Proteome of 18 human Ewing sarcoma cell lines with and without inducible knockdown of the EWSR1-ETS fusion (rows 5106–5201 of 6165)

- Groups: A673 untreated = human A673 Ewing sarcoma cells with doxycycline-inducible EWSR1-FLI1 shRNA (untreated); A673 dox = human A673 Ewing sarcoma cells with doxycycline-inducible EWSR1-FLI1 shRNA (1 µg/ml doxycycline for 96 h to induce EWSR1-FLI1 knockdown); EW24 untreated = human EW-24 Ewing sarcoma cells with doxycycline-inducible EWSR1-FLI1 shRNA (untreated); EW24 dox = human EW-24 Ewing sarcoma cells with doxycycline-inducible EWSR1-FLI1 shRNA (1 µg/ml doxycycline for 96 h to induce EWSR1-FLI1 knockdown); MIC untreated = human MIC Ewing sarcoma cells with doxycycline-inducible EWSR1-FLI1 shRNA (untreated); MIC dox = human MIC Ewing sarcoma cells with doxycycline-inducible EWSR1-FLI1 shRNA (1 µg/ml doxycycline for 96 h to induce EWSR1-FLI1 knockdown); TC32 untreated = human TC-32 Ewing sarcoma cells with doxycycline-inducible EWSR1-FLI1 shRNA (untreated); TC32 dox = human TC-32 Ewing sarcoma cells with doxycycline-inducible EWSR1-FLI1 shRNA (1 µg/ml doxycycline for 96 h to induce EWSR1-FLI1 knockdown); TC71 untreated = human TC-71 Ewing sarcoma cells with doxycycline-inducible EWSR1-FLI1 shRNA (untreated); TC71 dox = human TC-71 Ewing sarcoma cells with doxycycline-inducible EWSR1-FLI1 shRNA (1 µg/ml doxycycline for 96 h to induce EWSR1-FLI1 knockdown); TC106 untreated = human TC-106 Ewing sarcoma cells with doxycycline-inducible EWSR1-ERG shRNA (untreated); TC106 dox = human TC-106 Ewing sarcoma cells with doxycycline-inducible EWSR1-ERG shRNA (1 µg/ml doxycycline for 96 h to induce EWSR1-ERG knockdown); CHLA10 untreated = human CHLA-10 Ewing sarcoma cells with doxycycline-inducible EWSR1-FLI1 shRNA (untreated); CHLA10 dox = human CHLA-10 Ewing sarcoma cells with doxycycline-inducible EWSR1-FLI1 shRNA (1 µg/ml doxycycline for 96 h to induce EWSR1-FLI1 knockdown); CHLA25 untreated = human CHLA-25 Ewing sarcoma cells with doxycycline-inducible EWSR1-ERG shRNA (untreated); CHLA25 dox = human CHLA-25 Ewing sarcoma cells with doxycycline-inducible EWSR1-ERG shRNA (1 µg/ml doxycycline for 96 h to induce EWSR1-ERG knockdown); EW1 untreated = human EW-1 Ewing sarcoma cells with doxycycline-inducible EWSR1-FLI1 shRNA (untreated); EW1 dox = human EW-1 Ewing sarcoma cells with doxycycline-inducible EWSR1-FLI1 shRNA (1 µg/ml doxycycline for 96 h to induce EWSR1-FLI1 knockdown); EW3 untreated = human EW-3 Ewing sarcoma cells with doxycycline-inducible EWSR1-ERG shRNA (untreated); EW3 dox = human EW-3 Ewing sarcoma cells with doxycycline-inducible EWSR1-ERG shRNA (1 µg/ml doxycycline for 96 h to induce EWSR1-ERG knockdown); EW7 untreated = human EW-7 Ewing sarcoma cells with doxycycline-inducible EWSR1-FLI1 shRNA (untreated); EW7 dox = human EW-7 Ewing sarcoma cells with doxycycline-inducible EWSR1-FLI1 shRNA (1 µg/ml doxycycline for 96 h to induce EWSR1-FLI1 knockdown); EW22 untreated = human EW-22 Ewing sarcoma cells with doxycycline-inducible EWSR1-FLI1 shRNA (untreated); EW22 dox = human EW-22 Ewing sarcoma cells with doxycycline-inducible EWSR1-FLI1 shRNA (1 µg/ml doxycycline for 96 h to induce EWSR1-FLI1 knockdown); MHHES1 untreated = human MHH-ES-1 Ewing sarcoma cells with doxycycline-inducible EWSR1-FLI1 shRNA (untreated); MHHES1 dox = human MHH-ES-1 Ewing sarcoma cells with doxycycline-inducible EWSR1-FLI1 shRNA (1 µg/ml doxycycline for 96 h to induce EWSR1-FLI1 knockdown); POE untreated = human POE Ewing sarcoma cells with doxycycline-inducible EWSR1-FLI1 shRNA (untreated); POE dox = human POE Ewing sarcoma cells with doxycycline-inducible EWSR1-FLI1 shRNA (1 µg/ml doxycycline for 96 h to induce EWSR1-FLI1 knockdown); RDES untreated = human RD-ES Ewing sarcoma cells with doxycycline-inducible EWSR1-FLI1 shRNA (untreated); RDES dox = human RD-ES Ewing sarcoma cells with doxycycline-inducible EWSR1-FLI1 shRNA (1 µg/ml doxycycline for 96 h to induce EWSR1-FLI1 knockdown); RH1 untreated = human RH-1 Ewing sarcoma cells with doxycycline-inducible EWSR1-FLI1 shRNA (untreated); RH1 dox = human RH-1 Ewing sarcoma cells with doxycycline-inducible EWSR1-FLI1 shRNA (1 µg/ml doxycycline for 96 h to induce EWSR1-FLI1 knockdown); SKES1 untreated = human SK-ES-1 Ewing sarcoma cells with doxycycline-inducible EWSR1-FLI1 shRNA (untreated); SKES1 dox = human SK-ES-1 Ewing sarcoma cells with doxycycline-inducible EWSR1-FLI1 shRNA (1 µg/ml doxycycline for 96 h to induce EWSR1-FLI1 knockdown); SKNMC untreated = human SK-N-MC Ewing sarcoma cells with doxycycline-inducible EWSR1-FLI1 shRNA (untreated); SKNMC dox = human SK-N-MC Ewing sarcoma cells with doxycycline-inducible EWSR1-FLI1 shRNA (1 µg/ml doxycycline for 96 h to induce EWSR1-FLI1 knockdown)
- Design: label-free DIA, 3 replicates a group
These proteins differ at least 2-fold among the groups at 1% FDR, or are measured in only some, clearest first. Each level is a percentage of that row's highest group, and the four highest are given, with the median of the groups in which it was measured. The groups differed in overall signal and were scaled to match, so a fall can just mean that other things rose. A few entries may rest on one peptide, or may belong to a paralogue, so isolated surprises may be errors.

| gene | accession | protein name | levels |
| --- | --- | --- | --- |
| ATG4A | Q8WYN0 | Cysteine protease ATG4A | CHLA10 untreated (100), TC106 dox (90), CHLA10 dox (78), RDES untreated (52), median of 10 (41) |
| GK | P32189 | Glycerol kinase | CHLA10 dox (100), CHLA10 untreated (78), EW22 untreated (17), EW22 dox (14) |
| PLRG1 | O43660 | Pleiotropic regulator 1 | EW22 untreated (100), EW22 dox (93), A673 dox (88), TC71 untreated (88), median of 36 (66) |
| TEKT5 | Q96M29 | Tektin-5 | MIC dox (100), CHLA25 dox (96), EW3 dox (93), MIC untreated (91), median of 18 (68) |
| TNFRSF10B | O14763 | Tumor necrosis factor receptor superfamily member 10B | TC32 untreated (100), EW24 dox (96), EW24 untreated (90), TC106 dox (89), median of 16 (49) |
| NUP133 | Q8WUM0 | Nuclear pore complex protein Nup133 | TC106 dox (100), CHLA25 untreated (86), EW24 untreated (81), EW24 dox (80), median of 36 (69) |
| DIAPH1 | O60610 | Protein diaphanous homolog 1 | TC106 untreated (100), TC106 dox (87), CHLA25 dox (69), SKNMC dox (68), median of 36 (50) |
| GLO1 | Q04760 | Lactoylglutathione lyase | EW7 dox (100), SKES1 dox (96), EW7 untreated (92), EW22 untreated (86), median of 36 (63) |
| PIBF1 | Q8WXW3 | Progesterone-induced-blocking factor 1 | TC32 dox (100), TC32 untreated (94), RDES dox (85), RH1 untreated (78), median of 28 (49) |
| NOL12 | Q9UGY1 | Nucleolar protein 12 | EW1 untreated (100), TC71 untreated (96), EW1 dox (85), CHLA25 untreated (76), median of 14 (60) |
| NCEH1 | Q6PIU2 | Neutral cholesterol ester hydrolase 1 | RDES dox (100), RDES untreated (79), A673 dox (52), A673 untreated (48), median of 6 (48) |
| PTTG1IP | P53801 | Pituitary tumor-transforming gene 1 protein-interacting protein | TC106 untreated (100), CHLA10 untreated (99), TC106 dox (98), CHLA10 dox (98), median of 12 (78) |
| SDF2 | Q99470 | Stromal cell-derived factor 2 | TC106 untreated (100), TC106 dox (99), POE dox (89), TC32 untreated (89), median of 18 (60) |
| QPCTL | Q9NXS2 | Glutaminyl-peptide cyclotransferase-like protein | EW22 dox (100), EW22 untreated (70), A673 dox (22), A673 untreated (12) |
| IRF3 | Q14653 | Interferon regulatory factor 3 | TC32 untreated (100), TC32 dox (88), EW3 untreated (76), EW3 dox (67), median of 6 (67) |
| PBRM1 | Q86U86 | Protein polybromo-1 | EW24 dox (100), EW3 dox (99), EW3 untreated (99), EW24 untreated (88), median of 36 (67) |
| FAM171A2 | A8MVW0 | Protein FAM171A2 | TC106 dox (100), TC106 untreated (94), CHLA10 dox (85), EW24 untreated (84), median of 36 (59) |
| CCDC88C | Q9P219 | Protein Daple | MHHES1 dox (100), EW7 dox (95), A673 dox (86), EW7 untreated (58), median of 32 (45) |
| PSMB6 | P28072 | Proteasome subunit beta type-6 | TC71 dox (100), EW3 dox (94), CHLA25 untreated (93), TC71 untreated (91), median of 36 (69) |
| H1-5 | P16401 | Histone H1.5 | MIC untreated (100), MIC dox (98), RH1 untreated (87), CHLA10 dox (86), median of 36 (53) |
| SLC38A10 | Q9HBR0 | Solute carrier family 38 member 10 | A673 dox (100), RDES dox (91), RDES untreated (89), A673 untreated (65), median of 12 (42) |
| NDUFA12 | Q9UI09 | NADH dehydrogenase [ubiquinone] 1 alpha subcomplex subunit 12 | EW3 dox (100), RH1 dox (97), RDES dox (94), RDES untreated (88), median of 32 (71) |
| NPEPL1 | Q8NDH3 | Probable aminopeptidase NPEPL1 | TC71 dox (100), TC71 untreated (49), A673 dox (16), A673 untreated (14) |
| RNF220 | Q5VTB9 | E3 ubiquitin-protein ligase RNF220 | EW3 untreated (100), TC32 untreated (96), TC32 dox (90), EW3 dox (86), median of 8 (27) |
| CRBN | Q96SW2 | Protein cereblon | CHLA10 untreated (100), A673 dox (92), POE dox (84), CHLA10 dox (83), median of 36 (49) |
| CEP131 | Q9UPN4 | Centrosomal protein of 131 kDa | RH1 dox (100), POE untreated (99), MIC dox (89), POE dox (89), median of 20 (56) |
| POLR2G | P62487 | DNA-directed RNA polymerase II subunit RPB7 | CHLA10 untreated (100), EW24 untreated (97), TC71 untreated (95), EW24 dox (92), median of 36 (76) |
| CCNB2 | O95067 | G2/mitotic-specific cyclin-B2 | POE untreated (100), POE dox (62), EW3 untreated (62), SKNMC untreated (50), median of 18 (29) |
| CNOT10 | Q9H9A5 | CCR4-NOT transcription complex subunit 10 | EW24 untreated (100), EW3 dox (98), EW3 untreated (96), SKNMC dox (90), median of 36 (67) |
| TNIK | Q9UKE5 | TRAF2 and NCK-interacting protein kinase | MHHES1 dox (100), TC106 untreated (95), RDES dox (87), A673 dox (81), median of 16 (50) |
| COQ6 | Q9Y2Z9 | Ubiquinone biosynthesis monooxygenase COQ6, mitochondrial | TC71 untreated (100), MIC untreated (82), TC71 dox (63), MIC dox (61), median of 36 (23) |
| HLA-B | P01889 | HLA class I histocompatibility antigen, B alpha chain | RH1 untreated (100), RH1 dox (49), EW1 dox (26), EW1 untreated (13) |
| PIAS1 | O75925 | E3 SUMO-protein ligase PIAS1 | MIC untreated (100), RH1 dox (95), RH1 untreated (94), MIC dox (86), median of 18 (44) |
| RPS13 | P62277 | Small ribosomal subunit protein uS15 | TC71 untreated (100), TC32 untreated (94), TC32 dox (89), RH1 untreated (85), median of 36 (68) |
| ACTBL2 | Q562R1 | Beta-actin-like protein 2 | A673 dox (100), RDES untreated (94), RDES dox (89), TC106 dox (86), median of 36 (60) |
| GABARAP | O95166 | Gamma-aminobutyric acid receptor-associated protein | TC71 untreated (100), EW1 untreated (91), EW3 dox (84), RDES dox (84), median of 34 (54) |
| SUDS3 | Q9H7L9 | Sin3 histone deacetylase corepressor complex component SDS3 | EW24 dox (100), EW24 untreated (98), MIC dox (85), EW7 dox (52), median of 30 (35) |
| ORC1 | Q13415 | Origin recognition complex subunit 1 | TC32 dox (100), TC71 untreated (95), TC71 dox (77), A673 untreated (68), median of 30 (42) |
| GMPR2 | Q9P2T1 | GMP reductase 2 | TC32 untreated (100), EW3 dox (96), A673 untreated (92), SKNMC untreated (92), median of 36 (62) |
| CLTA | P09496 | Clathrin light chain A | TC106 dox (100), TC106 untreated (66), EW3 dox (60), EW7 untreated (58), median of 36 (42) |
| LRRC41 | Q15345 | Leucine-rich repeat-containing protein 41 | EW22 dox (100), TC106 dox (98), A673 dox (74), EW24 dox (74), median of 36 (49) |
| BPI | P17213 | Bactericidal permeability-increasing protein | CHLA25 dox (100), EW22 dox (84), EW22 untreated (83), CHLA25 untreated (83), median of 28 (44) |
| ALOX5 | P09917 | Polyunsaturated fatty acid 5-lipoxygenase | RH1 untreated (100), A673 untreated (89), A673 dox (79), RH1 dox (78), median of 34 (57) |
| SMG1 | Q96Q15 | Serine/threonine-protein kinase SMG1 | SKES1 dox (100), TC106 dox (100), SKNMC untreated (98), SKNMC dox (96), median of 36 (53) |
| SF1 | Q15637 | Splicing factor 1 | TC32 dox (100), CHLA10 untreated (84), EW3 untreated (81), CHLA10 dox (81), median of 36 (63) |
| MRPS21 | P82921 | Small ribosomal subunit protein bS21m | TC71 dox (100), TC71 untreated (100), CHLA10 untreated (92), CHLA10 dox (84), median of 34 (59) |
| MRPS2 | Q9Y399 | Small ribosomal subunit protein uS2m | CHLA10 dox (100), CHLA10 untreated (98), TC71 untreated (96), TC71 dox (88), median of 36 (70) |
| GSK3A | P49840 | Glycogen synthase kinase-3 alpha | EW1 dox (100), EW22 untreated (88), TC106 untreated (81), EW22 dox (77), median of 36 (45) |
| CCT3 | P49368 | T-complex protein 1 subunit gamma | TC106 untreated (100), CHLA25 dox (91), EW1 untreated (88), CHLA25 untreated (88), median of 36 (46) |
| DYNC2H1 | Q8NCM8 | Cytoplasmic dynein 2 heavy chain 1 | CHLA10 dox (100), TC106 dox (88), EW24 dox (84), A673 dox (74), median of 36 (54) |
| CEBPG | P53567 | CCAAT/enhancer-binding protein gamma | RH1 untreated (100), RH1 dox (78), MHHES1 untreated (21), MHHES1 dox (12), median of 6 (12) |
| RWDD1 | Q9H446 | RWD domain-containing protein 1 | SKNMC dox (100), SKNMC untreated (98), A673 dox (95), CHLA10 untreated (92), median of 26 (57) |
| MGP | P08493 | Matrix Gla protein | TC32 dox (100), EW22 dox (69), TC32 untreated (39), EW22 untreated (9) |
| STX11 | O75558 | Syntaxin-11 | TC71 untreated (100), EW1 untreated (98), RH1 untreated (95), MIC untreated (92), median of 34 (73) |
| LYZ | P61626 | Lysozyme C | TC106 dox (100), MIC dox (67), TC106 untreated (57), POE dox (38), median of 20 (18) |
| ARHGEF17 | Q96PE2 | Rho guanine nucleotide exchange factor 17 | EW22 dox (100), EW22 untreated (85), CHLA25 untreated (75), CHLA25 dox (75), median of 12 (53) |
| H3-3A | P84243 | Histone H3.3 | EW7 untreated (100), EW3 dox (81), MIC untreated (75), EW7 dox (69), median of 36 (49) |
| VIL1 | P09327 | Villin-1 | TC32 untreated (100), RDES dox (96), TC71 dox (88), SKNMC untreated (82), median of 36 (65) |
| BNIP1 | Q12981 | Vesicle transport protein SEC20 | MIC dox (100), MIC untreated (90), EW24 untreated (83), A673 untreated (76), median of 34 (54) |
| TGFBR1 | P36897 | TGF-beta receptor type-1 | RDES dox (100), RDES untreated (81), RH1 dox (81), RH1 untreated (79), median of 30 (59) |
| TPBG | Q13641 | Trophoblast glycoprotein | CHLA10 untreated (100), SKNMC untreated (87), EW7 dox (73), RH1 dox (71), median of 36 (55) |
| ZFP91 | Q96JP5 | E3 ubiquitin-protein ligase ZFP91 | CHLA10 untreated (100), A673 untreated (75), CHLA10 dox (68), MHHES1 untreated (68), median of 22 (39) |
| TJP1 | Q07157 | Tight junction protein 1 | RDES dox (100), EW24 dox (82), RDES untreated (73), EW24 untreated (63), median of 20 (45) |
| ATP2A3 | Q93084 | Sarcoplasmic/endoplasmic reticulum calcium ATPase 3 | TC106 untreated (100), TC106 dox (96), EW1 dox (91), EW7 dox (64), median of 32 (42) |
| VASN | Q6EMK4 | Vasorin | EW22 dox (100), EW22 untreated (71), A673 dox (69), RDES dox (53), median of 24 (36) |
| CRIM1 | Q9NZV1 | Cysteine-rich motor neuron 1 protein | EW7 dox (100), TC106 untreated (64), TC106 dox (64), EW7 untreated (54), median of 18 (36) |
| HCK | P08631 | Tyrosine-protein kinase HCK | CHLA10 untreated (100), CHLA10 dox (89), EW3 dox (84), EW3 untreated (77), median of 12 (53) |
| GATAD2B | Q8WXI9 | Transcriptional repressor p66-beta | TC32 dox (100), MHHES1 untreated (92), EW3 dox (92), MIC dox (91), median of 36 (69) |
| DUS3L | Q96G46 | tRNA-dihydrouridine(47) synthase [NAD(P)(+)]-like | EW24 dox (100), TC106 dox (54), CHLA10 dox (47), EW7 dox (45), median of 36 (32) |
| TXNDC15 | Q96J42 | Thioredoxin domain-containing protein 15 | SKES1 dox (100), A673 dox (68), A673 untreated (57), TC106 untreated (54), median of 28 (38) |
| VPS18 | Q9P253 | Vacuolar protein sorting-associated protein 18 homolog | EW1 untreated (100), EW24 untreated (97), A673 dox (91), POE dox (81), median of 36 (56) |
| GCSH | P23434 | Glycine cleavage system H protein, mitochondrial | TC106 untreated (100), TC106 dox (82), RH1 dox (32), EW7 untreated (31), median of 18 (22) |
| MYH13 | Q9UKX3 | Myosin-13 | TC32 dox (100), TC32 untreated (70), EW3 untreated (60), EW3 dox (57), median of 8 (51) |
| RALBP1 | Q15311 | RalA-binding protein 1 | RDES untreated (100), RDES dox (90), EW22 untreated (83), EW22 dox (79), median of 34 (53) |
| HSP90AB4P | Q58FF6 | Putative heat shock protein HSP 90-beta 4 | TC106 untreated (100), CHLA25 untreated (85), MIC dox (83), TC71 untreated (81), median of 36 (63) |
| PRIM2 | P49643 | DNA primase large subunit | SKNMC untreated (100), SKNMC dox (85), RH1 untreated (82), MIC untreated (80), median of 36 (52) |
| UBE3B | Q7Z3V4 | Ubiquitin-protein ligase E3B | EW3 dox (100), EW3 untreated (82), POE dox (68), EW22 dox (67), median of 24 (36) |
| FERMT1 | Q9BQL6 | Fermitin family homolog 1 | SKNMC untreated (100), SKNMC dox (96), CHLA25 dox (67), CHLA25 untreated (56), median of 6 (56) |
| MYL1 | P05976 | Myosin light chain 1/3, skeletal muscle isoform | TC71 untreated (100), CHLA25 untreated (92), TC71 dox (84), TC32 dox (82), median of 32 (59) |
| IQSEC1 | Q6DN90 | IQ motif and SEC7 domain-containing protein 1 | EW3 dox (100), SKNMC dox (87), RH1 dox (86), SKES1 dox (83), median of 18 (61) |
| COX11 | Q9Y6N1 | Cytochrome c oxidase assembly protein COX11, mitochondrial | SKES1 untreated (100), SKNMC untreated (88), SKES1 dox (85), SKNMC dox (81), median of 8 (81) |
| TMEM119 | Q4V9L6 | Transmembrane protein 119 | POE dox (100), POE untreated (89), SKES1 dox (26), SKES1 untreated (23) |
| PTX3 | P26022 | Pentraxin-related protein PTX3 | A673 dox (100), MHHES1 dox (72), RDES dox (68), RDES untreated (16), median of 6 (16) |
| UQCC6 | Q69YU5 | Ubiquinol-cytochrome c reductase complex assembly factor 6 | MIC dox (100), A673 dox (64), EW22 dox (60), EW22 untreated (47), median of 30 (18) |
| MRS2 | Q9HD23 | Magnesium transporter MRS2 homolog, mitochondrial | TC106 untreated (100), TC106 dox (89), SKES1 dox (79), SKES1 untreated (63), median of 8 (47) |
| LRRFIP2 | Q9Y608 | Leucine-rich repeat flightless-interacting protein 2 | RDES untreated (100), EW3 untreated (100), RDES dox (98), EW7 untreated (96), median of 20 (70) |
| RAI14 | Q9P0K7 | Ankycorbin | RDES dox (100), TC32 untreated (87), TC71 untreated (86), TC32 dox (81), median of 18 (60) |
| SRP68 | Q9UHB9 | Signal recognition particle subunit SRP68 | A673 untreated (100), MHHES1 untreated (95), A673 dox (88), POE untreated (86), median of 36 (57) |
| RPL19 | P84098 | Large ribosomal subunit protein eL19 | TC32 untreated (100), TC71 untreated (96), RH1 untreated (93), TC71 dox (88), median of 36 (68) |
| ATG13 | O75143 | Autophagy-related protein 13 | RDES dox (100), A673 untreated (97), A673 dox (93), RDES untreated (59), median of 10 (37) |
| DPH1 | Q9BZG8 | 2-(3-amino-3-carboxypropyl)histidine synthase subunit 1 | SKES1 dox (100), SKES1 untreated (98), EW24 untreated (18), EW24 dox (15) |
| HSPA12A | O43301 | Heat shock 70 kDa protein 12A | RH1 dox (100), RH1 untreated (82), CHLA10 untreated (33), CHLA10 dox (21) |
| TBC1D9B | Q66K14 | TBC1 domain family member 9B | MHHES1 dox (100), SKNMC untreated (39), SKNMC dox (35), RDES dox (35), median of 36 (25) |
| LRCH3 | Q96II8 | DISP complex protein LRCH3 | SKES1 untreated (100), RDES untreated (91), SKES1 dox (90), EW1 dox (86), median of 10 (75) |
| ZZEF1 | O43149 | Zinc finger ZZ-type and EF-hand domain-containing protein 1 | SKNMC untreated (100), EW22 untreated (97), EW22 dox (95), SKNMC dox (92), median of 26 (56) |
| RDH13 | Q8NBN7 | Retinol dehydrogenase 13 | CHLA10 dox (100), CHLA10 untreated (99), SKES1 dox (87), SKNMC dox (80), median of 16 (65) |